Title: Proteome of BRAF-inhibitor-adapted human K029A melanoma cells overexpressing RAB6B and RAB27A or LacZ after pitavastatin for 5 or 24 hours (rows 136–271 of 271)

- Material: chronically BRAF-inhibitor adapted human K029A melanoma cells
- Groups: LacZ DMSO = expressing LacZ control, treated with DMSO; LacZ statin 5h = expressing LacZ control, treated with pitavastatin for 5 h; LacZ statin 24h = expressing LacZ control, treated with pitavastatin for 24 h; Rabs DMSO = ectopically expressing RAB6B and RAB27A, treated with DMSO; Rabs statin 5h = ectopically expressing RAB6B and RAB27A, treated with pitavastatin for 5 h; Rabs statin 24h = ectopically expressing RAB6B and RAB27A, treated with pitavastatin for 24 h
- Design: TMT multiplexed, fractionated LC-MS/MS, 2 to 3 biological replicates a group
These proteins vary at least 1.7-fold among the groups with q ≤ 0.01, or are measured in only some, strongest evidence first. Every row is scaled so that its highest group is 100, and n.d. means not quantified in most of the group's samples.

- TRAF1 [Q13077] [LacZ DMSO = 53, LacZ statin 5h = 55, LacZ statin 24h = 100, Rabs DMSO = 78, Rabs statin 5h = 78, Rabs statin 24h = 72]
- THBS4 [P35443] [LacZ DMSO = 46, LacZ statin 5h = 84, LacZ statin 24h = 100, Rabs DMSO = 65, Rabs statin 5h = 84, Rabs statin 24h = 58]
- TPPP3 [Q9BW30] [LacZ DMSO = 42, LacZ statin 5h = 35, LacZ statin 24h = 48, Rabs DMSO = 100, Rabs statin 5h = 98, Rabs statin 24h = 85]
- SAMD9 [Q5K651] [LacZ DMSO = 70, LacZ statin 5h = 71, LacZ statin 24h = 100, Rabs DMSO = 55, Rabs statin 5h = 55, Rabs statin 24h = 58]
- ANKH [Q9HCJ1] [LacZ DMSO = 53, LacZ statin 5h = 57, LacZ statin 24h = 83, Rabs DMSO = 100, Rabs statin 5h = 87, Rabs statin 24h = 86]
- TAX1BP3 [O14907] [LacZ DMSO = 98, LacZ statin 5h = 100, LacZ statin 24h = 93, Rabs DMSO = 55, Rabs statin 5h = 57, Rabs statin 24h = 53]
- ALCAM [Q13740] [LacZ DMSO = 50, LacZ statin 5h = 46, LacZ statin 24h = 45, Rabs DMSO = 100, Rabs statin 5h = 94, Rabs statin 24h = 85]
- RHBDF1 [Q96CC6] [LacZ DMSO = 57, LacZ statin 5h = 62, LacZ statin 24h = 100, Rabs DMSO = 56, Rabs statin 5h = 60, Rabs statin 24h = 61]
- CMBL [Q96DG6] [LacZ DMSO = 53, LacZ statin 5h = 55, LacZ statin 24h = 58, Rabs DMSO = 100, Rabs statin 5h = 87, Rabs statin 24h = 90]
- UROS [A0A3B3ISM6] [LacZ DMSO = 54, LacZ statin 5h = 55, LacZ statin 24h = 60, Rabs DMSO = 100, Rabs statin 5h = 96, Rabs statin 24h = 88]
- LUM [P51884] [LacZ DMSO = 43, LacZ statin 5h = 86, LacZ statin 24h = 100, Rabs DMSO = 78, Rabs statin 5h = 88, Rabs statin 24h = 51]
- IFI16 [Q16666] [LacZ DMSO = 60, LacZ statin 5h = 55, LacZ statin 24h = 53, Rabs DMSO = 85, Rabs statin 5h = 89, Rabs statin 24h = 100]
- RAB29 [O14966] [LacZ DMSO = 91, LacZ statin 5h = 74, LacZ statin 24h = 54, Rabs DMSO = 100, Rabs statin 5h = 91, Rabs statin 24h = 66]
- PCOLCE [Q15113] [LacZ DMSO = 50, LacZ statin 5h = 60, LacZ statin 24h = 100, Rabs DMSO = 58, Rabs statin 5h = 64, Rabs statin 24h = 65]
- CD59 [P13987] [LacZ DMSO = 49, LacZ statin 5h = 51, LacZ statin 24h = 56, Rabs DMSO = 100, Rabs statin 5h = 94, Rabs statin 24h = 84]
- IL7R [P16871] [LacZ DMSO = 55, LacZ statin 5h = 54, LacZ statin 24h = 49, Rabs DMSO = 91, Rabs statin 5h = 100, Rabs statin 24h = 86]
- AGK [Q53H12] [LacZ DMSO = 89, LacZ statin 5h = 87, LacZ statin 24h = 100, Rabs DMSO = 63, Rabs statin 5h = 59, Rabs statin 24h = 53]
- ZFP36L1 [Q07352] [LacZ DMSO = 75, LacZ statin 5h = 80, LacZ statin 24h = 100, Rabs DMSO = 58, Rabs statin 5h = 54, Rabs statin 24h = 51]
- ANKRD30A [Q5W026] [LacZ DMSO = 100, LacZ statin 5h = 80, LacZ statin 24h = 82, Rabs DMSO = 45, Rabs statin 5h = 47, Rabs statin 24h = 44]
- MMP16 [P51512] [LacZ DMSO = 53, LacZ statin 5h = 60, LacZ statin 24h = 100, Rabs DMSO = 69, Rabs statin 5h = 69, Rabs statin 24h = 72]
- MIGA2 [Q7L4E1] [LacZ DMSO = 88, LacZ statin 5h = 82, LacZ statin 24h = 100, Rabs DMSO = 63, Rabs statin 5h = 55, Rabs statin 24h = 55]
- S100A13 [Q99584] [LacZ DMSO = 66, LacZ statin 5h = 41, LacZ statin 24h = 66, Rabs DMSO = 100, Rabs statin 5h = 95, Rabs statin 24h = 85]
- LAMC1 [P11047] [LacZ DMSO = 55, LacZ statin 5h = 55, LacZ statin 24h = 66, Rabs DMSO = 100, Rabs statin 5h = 99, Rabs statin 24h = 89]
- S100A3 [P33764] [LacZ DMSO = 38, LacZ statin 5h = 33, LacZ statin 24h = 53, Rabs DMSO = 94, Rabs statin 5h = 100, Rabs statin 24h = 81]
- MGST3 [Q5VV89] [LacZ DMSO = 52, LacZ statin 5h = 61, LacZ statin 24h = 66, Rabs DMSO = 100, Rabs statin 5h = 96, Rabs statin 24h = 86]
- FBXL17 [Q9UF56] [LacZ DMSO = 61, LacZ statin 5h = 49, LacZ statin 24h = 63, Rabs DMSO = 92, Rabs statin 5h = 93, Rabs statin 24h = 100]
- WDR70 [Q9NW82] [LacZ DMSO = 62, LacZ statin 5h = 62, LacZ statin 24h = 58, Rabs DMSO = 92, Rabs statin 5h = 94, Rabs statin 24h = 100]
- NUDT6 [P53370] [LacZ DMSO = 55, LacZ statin 5h = 57, LacZ statin 24h = 45, Rabs DMSO = 100, Rabs statin 5h = 87, Rabs statin 24h = 91]
- POLE2 [P56282] [LacZ DMSO = 91, LacZ statin 5h = 100, LacZ statin 24h = 78, Rabs DMSO = 60, Rabs statin 5h = 56, Rabs statin 24h = 60]
- CLK4 [Q9HAZ1] [LacZ DMSO = 54, LacZ statin 5h = 53, LacZ statin 24h = 64, Rabs DMSO = 72, Rabs statin 5h = 78, Rabs statin 24h = 100]
- GORAB [Q5T7V8] [LacZ DMSO = 61, LacZ statin 5h = 55, LacZ statin 24h = 62, Rabs DMSO = 92, Rabs statin 5h = 94, Rabs statin 24h = 100]
- DLX1 [P56177] [LacZ DMSO = 58, LacZ statin 5h = 49, LacZ statin 24h = 50, Rabs DMSO = 78, Rabs statin 5h = 100, Rabs statin 24h = 96]
- WNK4 [Q96J92] [LacZ DMSO = 100, LacZ statin 5h = 80, LacZ statin 24h = 88, Rabs DMSO = 54, Rabs statin 5h = 52, Rabs statin 24h = 59]
- FMNL1 [O95466] [LacZ DMSO = 57, LacZ statin 5h = 61, LacZ statin 24h = 58, Rabs DMSO = 100, Rabs statin 5h = 92, Rabs statin 24h = 92]
- NARF [A0A088AWN8] [LacZ DMSO = 61, LacZ statin 5h = 60, LacZ statin 24h = 48, Rabs DMSO = 100, Rabs statin 5h = 96, Rabs statin 24h = 92]
- VDR [P11473] [LacZ DMSO = 100, LacZ statin 5h = 99, LacZ statin 24h = 44, Rabs DMSO = 91, Rabs statin 5h = 84, Rabs statin 24h = 73]
- SYT11 [Q9BT88] [LacZ DMSO = 55, LacZ statin 5h = 60, LacZ statin 24h = 100, Rabs DMSO = 80, Rabs statin 5h = 82, Rabs statin 24h = 82]
- SUSD2 [Q9UGT4] [LacZ DMSO = 95, LacZ statin 5h = 94, LacZ statin 24h = 100, Rabs DMSO = 63, Rabs statin 5h = 59, Rabs statin 24h = 57]
- WNT5A [P41221] [LacZ DMSO = 55, LacZ statin 5h = 54, LacZ statin 24h = 59, Rabs DMSO = 100, Rabs statin 5h = 90, Rabs statin 24h = 92]
- FHL1 [Q13642] [LacZ DMSO = 58, LacZ statin 5h = 53, LacZ statin 24h = 60, Rabs DMSO = 93, Rabs statin 5h = 86, Rabs statin 24h = 100]
- CFH [P08603] [LacZ DMSO = 48, LacZ statin 5h = 68, LacZ statin 24h = 100, Rabs DMSO = 61, Rabs statin 5h = 84, Rabs statin 24h = 63]
- THSD4 [Q6ZMP0] [LacZ DMSO = 61, LacZ statin 5h = 45, LacZ statin 24h = 49, Rabs DMSO = 100, Rabs statin 5h = 87, Rabs statin 24h = 91]
- TYMS [P04818] [LacZ DMSO = 100, LacZ statin 5h = 98, LacZ statin 24h = 73, Rabs DMSO = 55, Rabs statin 5h = 58, Rabs statin 24h = 60]
- GLIS3 [Q8NEA6] [LacZ DMSO = 76, LacZ statin 5h = 75, LacZ statin 24h = 53, Rabs DMSO = 80, Rabs statin 5h = 92, Rabs statin 24h = 100]
- PTPRJ [A0A087WVC6] [LacZ DMSO = 49, LacZ statin 5h = 63, LacZ statin 24h = 87, Rabs DMSO = 75, Rabs statin 5h = 100, Rabs statin 24h = 78]
- GAS7 [O60861] [LacZ DMSO = 92, LacZ statin 5h = 92, LacZ statin 24h = 100, Rabs DMSO = 53, Rabs statin 5h = 55, Rabs statin 24h = 59]
- MFAP3 [P55082] [LacZ DMSO = 57, LacZ statin 5h = 67, LacZ statin 24h = 91, Rabs DMSO = 100, Rabs statin 5h = 93, Rabs statin 24h = 90]
- LHPP [Q9H008] [LacZ DMSO = 55, LacZ statin 5h = 60, LacZ statin 24h = 60, Rabs DMSO = 95, Rabs statin 5h = 86, Rabs statin 24h = 100]
- ECM1 [Q16610] [LacZ DMSO = 49, LacZ statin 5h = 63, LacZ statin 24h = 100, Rabs DMSO = 79, Rabs statin 5h = 78, Rabs statin 24h = 70]
- SPDL1 [Q96EA4] [LacZ DMSO = 55, LacZ statin 5h = 69, LacZ statin 24h = 68, Rabs DMSO = 70, Rabs statin 5h = 85, Rabs statin 24h = 100]
- HKDC1 [Q2TB90] [LacZ DMSO = 64, LacZ statin 5h = 63, LacZ statin 24h = 56, Rabs DMSO = 100, Rabs statin 5h = 93, Rabs statin 24h = 87]
- GJB1 [P08034] [LacZ DMSO = 73, LacZ statin 5h = 76, LacZ statin 24h = 100, Rabs DMSO = 62, Rabs statin 5h = 58, Rabs statin 24h = 53]
- MTERF1 [Q99551] [LacZ DMSO = 100, LacZ statin 5h = 92, LacZ statin 24h = 87, Rabs DMSO = 56, Rabs statin 5h = 67, Rabs statin 24h = 57]
- PTPRE [P23469] [LacZ DMSO = 48, LacZ statin 5h = 61, LacZ statin 24h = 58, Rabs DMSO = 100, Rabs statin 5h = 93, Rabs statin 24h = 93]
- COX5B [P10606] [LacZ DMSO = 46, LacZ statin 5h = 35, LacZ statin 24h = 54, Rabs DMSO = 78, Rabs statin 5h = 96, Rabs statin 24h = 100]
- HABP4 [Q5JVS0] [LacZ DMSO = 74, LacZ statin 5h = 60, LacZ statin 24h = 55, Rabs DMSO = 91, Rabs statin 5h = 100, Rabs statin 24h = 96]
- RAB12 [A0A3B3ITT1] [LacZ DMSO = 86, LacZ statin 5h = 78, LacZ statin 24h = 57, Rabs DMSO = 100, Rabs statin 5h = 87, Rabs statin 24h = 73]
- PCDHGC3 [Q9UN70] [LacZ DMSO = 57, LacZ statin 5h = 59, LacZ statin 24h = 75, Rabs DMSO = 100, Rabs statin 5h = 100, Rabs statin 24h = 95]
- WWC2 [Q6AWC2] [LacZ DMSO = 100, LacZ statin 5h = 80, LacZ statin 24h = 52, Rabs DMSO = 90, Rabs statin 5h = 85, Rabs statin 24h = 82]
- FRMD8 [Q9BZ67] [LacZ DMSO = 77, LacZ statin 5h = 82, LacZ statin 24h = 100, Rabs DMSO = 58, Rabs statin 5h = 59, Rabs statin 24h = 60]
- BDP1 [A6H8Y1] [LacZ DMSO = 64, LacZ statin 5h = 54, LacZ statin 24h = 54, Rabs DMSO = 72, Rabs statin 5h = 85, Rabs statin 24h = 100]
- RAB11A [P62491] [LacZ DMSO = 49, LacZ statin 5h = 67, LacZ statin 24h = 100, Rabs DMSO = 56, Rabs statin 5h = 64, Rabs statin 24h = 69]
- HOXB9 [P17482] [LacZ DMSO = 100, LacZ statin 5h = 67, LacZ statin 24h = 59, Rabs DMSO = 45, Rabs statin 5h = 50, Rabs statin 24h = 45]
- RHOF [Q9HBH0] [LacZ DMSO = 93, LacZ statin 5h = 83, LacZ statin 24h = 56, Rabs DMSO = 100, Rabs statin 5h = 91, Rabs statin 24h = 83]
- PLD2 [O14939] [LacZ DMSO = 84, LacZ statin 5h = 81, LacZ statin 24h = 100, Rabs DMSO = 57, Rabs statin 5h = 55, Rabs statin 24h = 59]
- CD70 [P32970] [LacZ DMSO = 49, LacZ statin 5h = 60, LacZ statin 24h = 53, Rabs DMSO = 100, Rabs statin 5h = 97, Rabs statin 24h = 85]
- LDLR [J3KMZ9] [LacZ DMSO = 68, LacZ statin 5h = 57, LacZ statin 24h = 100, Rabs DMSO = 99, Rabs statin 5h = 95, Rabs statin 24h = 75]
- CD46 [P15529] [LacZ DMSO = 46, LacZ statin 5h = 45, LacZ statin 24h = 64, Rabs DMSO = 62, Rabs statin 5h = 70, Rabs statin 24h = 100]
- SHISA2 [Q6UWI4] [LacZ DMSO = 54, LacZ statin 5h = 54, LacZ statin 24h = 100, Rabs DMSO = 59, Rabs statin 5h = 57, Rabs statin 24h = 59]
- SMYD3 [Q9H7B4] [LacZ DMSO = 64, LacZ statin 5h = 61, LacZ statin 24h = 55, Rabs DMSO = 87, Rabs statin 5h = 87, Rabs statin 24h = 100]
- TDG [Q13569] [LacZ DMSO = 58, LacZ statin 5h = 72, LacZ statin 24h = 100, Rabs DMSO = 72, Rabs statin 5h = 78, Rabs statin 24h = 80]
- MSMO1 [Q15800] [LacZ DMSO = 50, LacZ statin 5h = 53, LacZ statin 24h = 65, Rabs DMSO = 100, Rabs statin 5h = 94, Rabs statin 24h = 87]
- TNFRSF1A [P19438] [LacZ DMSO = 54, LacZ statin 5h = 58, LacZ statin 24h = 100, Rabs DMSO = 58, Rabs statin 5h = 67, Rabs statin 24h = 55]
- DGLUCY [Q7Z3D6] [LacZ DMSO = 46, LacZ statin 5h = 39, LacZ statin 24h = 63, Rabs DMSO = 100, Rabs statin 5h = 91, Rabs statin 24h = 85]
- NOL6 [Q9H6R4] [LacZ DMSO = 100, LacZ statin 5h = 86, LacZ statin 24h = 83, Rabs DMSO = 57, Rabs statin 5h = 57, Rabs statin 24h = 55]
- DNA2 [P51530] [LacZ DMSO = 100, LacZ statin 5h = 97, LacZ statin 24h = 60, Rabs DMSO = 57, Rabs statin 5h = 59, Rabs statin 24h = 54]
- MACROH2A2 [Q9P0M6] [LacZ DMSO = 58, LacZ statin 5h = 58, LacZ statin 24h = 62, Rabs DMSO = 90, Rabs statin 5h = 100, Rabs statin 24h = 99]
- MIA-RAB4B [W4VSR3] [LacZ DMSO = 72, LacZ statin 5h = 61, LacZ statin 24h = 100, Rabs DMSO = 53, Rabs statin 5h = 48, Rabs statin 24h = 47]
- TIMM9 [Q9Y5J7] [LacZ DMSO = 58, LacZ statin 5h = 55, LacZ statin 24h = 55, Rabs DMSO = 87, Rabs statin 5h = 100, Rabs statin 24h = 91]
- ABCD1 [P33897] [LacZ DMSO = 60, LacZ statin 5h = 57, LacZ statin 24h = 85, Rabs DMSO = 100, Rabs statin 5h = 87, Rabs statin 24h = 81]
- FREM2 [Q5SZK8] [LacZ DMSO = 56, LacZ statin 5h = 70, LacZ statin 24h = 78, Rabs DMSO = 97, Rabs statin 5h = 100, Rabs statin 24h = 94]
- CDCA2 [Q69YH5] [LacZ DMSO = 80, LacZ statin 5h = 71, LacZ statin 24h = 52, Rabs DMSO = 79, Rabs statin 5h = 92, Rabs statin 24h = 100]
- CDC7 [O00311] [LacZ DMSO = 100, LacZ statin 5h = 85, LacZ statin 24h = 54, Rabs DMSO = 64, Rabs statin 5h = 72, Rabs statin 24h = 78]
- MT1G [P13640] [LacZ DMSO = 100, LacZ statin 5h = 79, LacZ statin 24h = 82, Rabs DMSO = 64, Rabs statin 5h = 57, Rabs statin 24h = 53]
- DDAH2 [O95865] [LacZ DMSO = 57, LacZ statin 5h = 65, LacZ statin 24h = 100, Rabs DMSO = 81, Rabs statin 5h = 78, Rabs statin 24h = 78]
- GRN [P28799] [LacZ DMSO = 61, LacZ statin 5h = 49, LacZ statin 24h = 100, Rabs DMSO = 68, Rabs statin 5h = 83, Rabs statin 24h = 79]
- AIF1L [Q9BQI0] [LacZ DMSO = 47, LacZ statin 5h = 42, LacZ statin 24h = 50, Rabs DMSO = 100, Rabs statin 5h = 94, Rabs statin 24h = 93]
- MCM10 [Q7L590] [LacZ DMSO = 100, LacZ statin 5h = 74, LacZ statin 24h = 49, Rabs DMSO = 60, Rabs statin 5h = 62, Rabs statin 24h = 74]
- GAP43 [P17677] [LacZ DMSO = 45, LacZ statin 5h = 44, LacZ statin 24h = 69, Rabs DMSO = 100, Rabs statin 5h = 96, Rabs statin 24h = 89]
- JMY [Q8N9B5] [LacZ DMSO = 56, LacZ statin 5h = 53, LacZ statin 24h = 68, Rabs DMSO = 92, Rabs statin 5h = 100, Rabs statin 24h = 100]
- S100A11 [P31949] [LacZ DMSO = 49, LacZ statin 5h = 46, LacZ statin 24h = 70, Rabs DMSO = 100, Rabs statin 5h = 95, Rabs statin 24h = 90]
- RNF168 [Q8IYW5] [LacZ DMSO = 88, LacZ statin 5h = 85, LacZ statin 24h = 57, Rabs DMSO = 89, Rabs statin 5h = 98, Rabs statin 24h = 100]
- RCOR3 [Q9P2K3] [LacZ DMSO = 68, LacZ statin 5h = 61, LacZ statin 24h = 57, Rabs DMSO = 76, Rabs statin 5h = 76, Rabs statin 24h = 100]
- RBM47 [A0AV96] [LacZ DMSO = 57, LacZ statin 5h = 72, LacZ statin 24h = 95, Rabs DMSO = 90, Rabs statin 5h = 100, Rabs statin 24h = 82]
- SRSF6 [Q13247] [LacZ DMSO = 46, LacZ statin 5h = 41, LacZ statin 24h = 49, Rabs DMSO = 100, Rabs statin 5h = 98, Rabs statin 24h = 77]
- COQ7 [Q99807] [LacZ DMSO = 81, LacZ statin 5h = 87, LacZ statin 24h = 54, Rabs DMSO = 100, Rabs statin 5h = 99, Rabs statin 24h = 89]
- PCLAF [Q15004] [LacZ DMSO = 100, LacZ statin 5h = 77, LacZ statin 24h = 47, Rabs DMSO = 74, Rabs statin 5h = 76, Rabs statin 24h = 72]
- SH3BP5L [Q7L8J4] [LacZ DMSO = 61, LacZ statin 5h = 55, LacZ statin 24h = 71, Rabs DMSO = 96, Rabs statin 5h = 100, Rabs statin 24h = 93]
- PAWR [Q96IZ0] [LacZ DMSO = 100, LacZ statin 5h = 68, LacZ statin 24h = 47, Rabs DMSO = 68, Rabs statin 5h = 80, Rabs statin 24h = 74]
- RAB24 [Q969Q5] [LacZ DMSO = 87, LacZ statin 5h = 74, LacZ statin 24h = 57, Rabs DMSO = 100, Rabs statin 5h = 95, Rabs statin 24h = 88]
- CAST [P20810] [LacZ DMSO = 69, LacZ statin 5h = 53, LacZ statin 24h = 75, Rabs DMSO = 100, Rabs statin 5h = 97, Rabs statin 24h = 97]
- PCDH1 [Q08174] [LacZ DMSO = 59, LacZ statin 5h = 57, LacZ statin 24h = 100, Rabs DMSO = 81, Rabs statin 5h = 71, Rabs statin 24h = 76]
- CCDC77 [Q9BR77] [LacZ DMSO = 87, LacZ statin 5h = 83, LacZ statin 24h = 53, Rabs DMSO = 88, Rabs statin 5h = 84, Rabs statin 24h = 100]
- WIPF1 [O43516] [LacZ DMSO = 44, LacZ statin 5h = 49, LacZ statin 24h = 53, Rabs DMSO = 90, Rabs statin 5h = 100, Rabs statin 24h = 90]
- C4A [P0C0L4] [LacZ DMSO = 54, LacZ statin 5h = 67, LacZ statin 24h = 100, Rabs DMSO = 69, Rabs statin 5h = 82, Rabs statin 24h = 74]
- FOSL2 [P15408] [LacZ DMSO = 61, LacZ statin 5h = 46, LacZ statin 24h = 45, Rabs DMSO = 89, Rabs statin 5h = 100, Rabs statin 24h = 80]
- TBCA [E5RJD8] [LacZ DMSO = 62, LacZ statin 5h = 47, LacZ statin 24h = 66, Rabs DMSO = 100, Rabs statin 5h = 97, Rabs statin 24h = 96]
- SNX29 [Q8TEQ0] [LacZ DMSO = 56, LacZ statin 5h = 73, LacZ statin 24h = 100, Rabs DMSO = 72, Rabs statin 5h = 75, Rabs statin 24h = 83]
- EIF1 [K7EM18] [LacZ DMSO = 68, LacZ statin 5h = 57, LacZ statin 24h = 73, Rabs DMSO = 92, Rabs statin 5h = 100, Rabs statin 24h = 100]
- GNG2 [G3V2N0] [LacZ DMSO = 59, LacZ statin 5h = 55, LacZ statin 24h = 100, Rabs DMSO = 71, Rabs statin 5h = 84, Rabs statin 24h = 89]
- XRCC3 [O43542] [LacZ DMSO = 100, LacZ statin 5h = 92, LacZ statin 24h = 66, Rabs DMSO = 66, Rabs statin 5h = 68, Rabs statin 24h = 54]
- MRC2 [Q9UBG0] [LacZ DMSO = 56, LacZ statin 5h = 63, LacZ statin 24h = 71, Rabs DMSO = 94, Rabs statin 5h = 100, Rabs statin 24h = 74]
- MT1L [Q93083] [LacZ DMSO = 96, LacZ statin 5h = 55, LacZ statin 24h = 99, Rabs DMSO = 100, Rabs statin 5h = 63, Rabs statin 24h = 77]
- NCS1 [P62166] [LacZ DMSO = 61, LacZ statin 5h = 52, LacZ statin 24h = 62, Rabs DMSO = 93, Rabs statin 5h = 100, Rabs statin 24h = 88]
- ENSA [Q5T5H1] [LacZ DMSO = 74, LacZ statin 5h = 55, LacZ statin 24h = 74, Rabs DMSO = 100, Rabs statin 5h = 100, Rabs statin 24h = 95]
- FKBP1A [A0A087WZM5] [LacZ DMSO = 47, LacZ statin 5h = 52, LacZ statin 24h = 54, Rabs DMSO = 90, Rabs statin 5h = 100, Rabs statin 24h = 88]
- CDKN1B [P46527] [LacZ DMSO = 70, LacZ statin 5h = 48, LacZ statin 24h = 100, Rabs DMSO = 75, Rabs statin 5h = 72, Rabs statin 24h = 82]
- MAB21L1 [Q13394] [LacZ DMSO = 89, LacZ statin 5h = 100, LacZ statin 24h = 72, Rabs DMSO = 64, Rabs statin 5h = 59, Rabs statin 24h = 57]
- ADCY6 [O43306] [LacZ DMSO = 76, LacZ statin 5h = 67, LacZ statin 24h = 100, Rabs DMSO = 56, Rabs statin 5h = 65, Rabs statin 24h = 67]
- SOX2 [P48431] [LacZ DMSO = 51, LacZ statin 5h = 61, LacZ statin 24h = 81, Rabs DMSO = 89, Rabs statin 5h = 100, Rabs statin 24h = 95]
- B3GNT2 [Q9NY97] [LacZ DMSO = 73, LacZ statin 5h = 90, LacZ statin 24h = 100, Rabs DMSO = 61, Rabs statin 5h = 68, Rabs statin 24h = 55]
- NUCKS1 [Q9H1E3] [LacZ DMSO = 56, LacZ statin 5h = 55, LacZ statin 24h = 79, Rabs DMSO = 99, Rabs statin 5h = 100, Rabs statin 24h = 97]
- TNFRSF19 [Q9NS68] [LacZ DMSO = 57, LacZ statin 5h = 70, LacZ statin 24h = 100, Rabs DMSO = 94, Rabs statin 5h = 97, Rabs statin 24h = 90]
- ZNF292 [O60281] [LacZ DMSO = 58, LacZ statin 5h = 61, LacZ statin 24h = 59, Rabs DMSO = 76, Rabs statin 5h = 83, Rabs statin 24h = 100]
- MAPT [A0A0G2JS76] [LacZ DMSO = 65, LacZ statin 5h = 56, LacZ statin 24h = 74, Rabs DMSO = 98, Rabs statin 5h = 100, Rabs statin 24h = 98]
- ANKS1A [A0A3B3ISP1] [LacZ DMSO = 62, LacZ statin 5h = 54, LacZ statin 24h = 73, Rabs DMSO = 100, Rabs statin 5h = 99, Rabs statin 24h = 83]
- TRIM3 [O75382] [LacZ DMSO = 50, LacZ statin 5h = 59, LacZ statin 24h = 100, Rabs DMSO = 76, Rabs statin 5h = 67, Rabs statin 24h = 67]
- PEX19 [P40855] [LacZ DMSO = 72, LacZ statin 5h = 61, LacZ statin 24h = 56, Rabs DMSO = 89, Rabs statin 5h = 100, Rabs statin 24h = 89]
- FOXM1 [Q08050] [LacZ DMSO = 73, LacZ statin 5h = 70, LacZ statin 24h = 54, Rabs DMSO = 84, Rabs statin 5h = 88, Rabs statin 24h = 100]
- CDH12 [P55289] [LacZ DMSO = 57, LacZ statin 5h = 62, LacZ statin 24h = 74, Rabs DMSO = 92, Rabs statin 5h = 100, Rabs statin 24h = 88]
- EXO1 [Q9UQ84] [LacZ DMSO = 100, LacZ statin 5h = 85, LacZ statin 24h = 56, Rabs DMSO = 69, Rabs statin 5h = 70, Rabs statin 24h = 96]
- H3-4 [Q16695] [LacZ DMSO = 100, LacZ statin 5h = 71, LacZ statin 24h = 63, Rabs DMSO = 57, Rabs statin 5h = 65, Rabs statin 24h = 66]
- HMMR [O75330] [LacZ DMSO = 93, LacZ statin 5h = 88, LacZ statin 24h = 58, Rabs DMSO = 86, Rabs statin 5h = 90, Rabs statin 24h = 100]
- TPRN [Q4KMQ1] [LacZ DMSO = 100, LacZ statin 5h = 88, LacZ statin 24h = 57, Rabs DMSO = 85, Rabs statin 5h = 90, Rabs statin 24h = 94]
- MKI67 [P46013] [LacZ DMSO = 100, LacZ statin 5h = 89, LacZ statin 24h = 56, Rabs DMSO = 69, Rabs statin 5h = 81, Rabs statin 24h = 89]
- MECP2 [P51608] [LacZ DMSO = 65, LacZ statin 5h = 56, LacZ statin 24h = 79, Rabs DMSO = 85, Rabs statin 5h = 100, Rabs statin 24h = 95]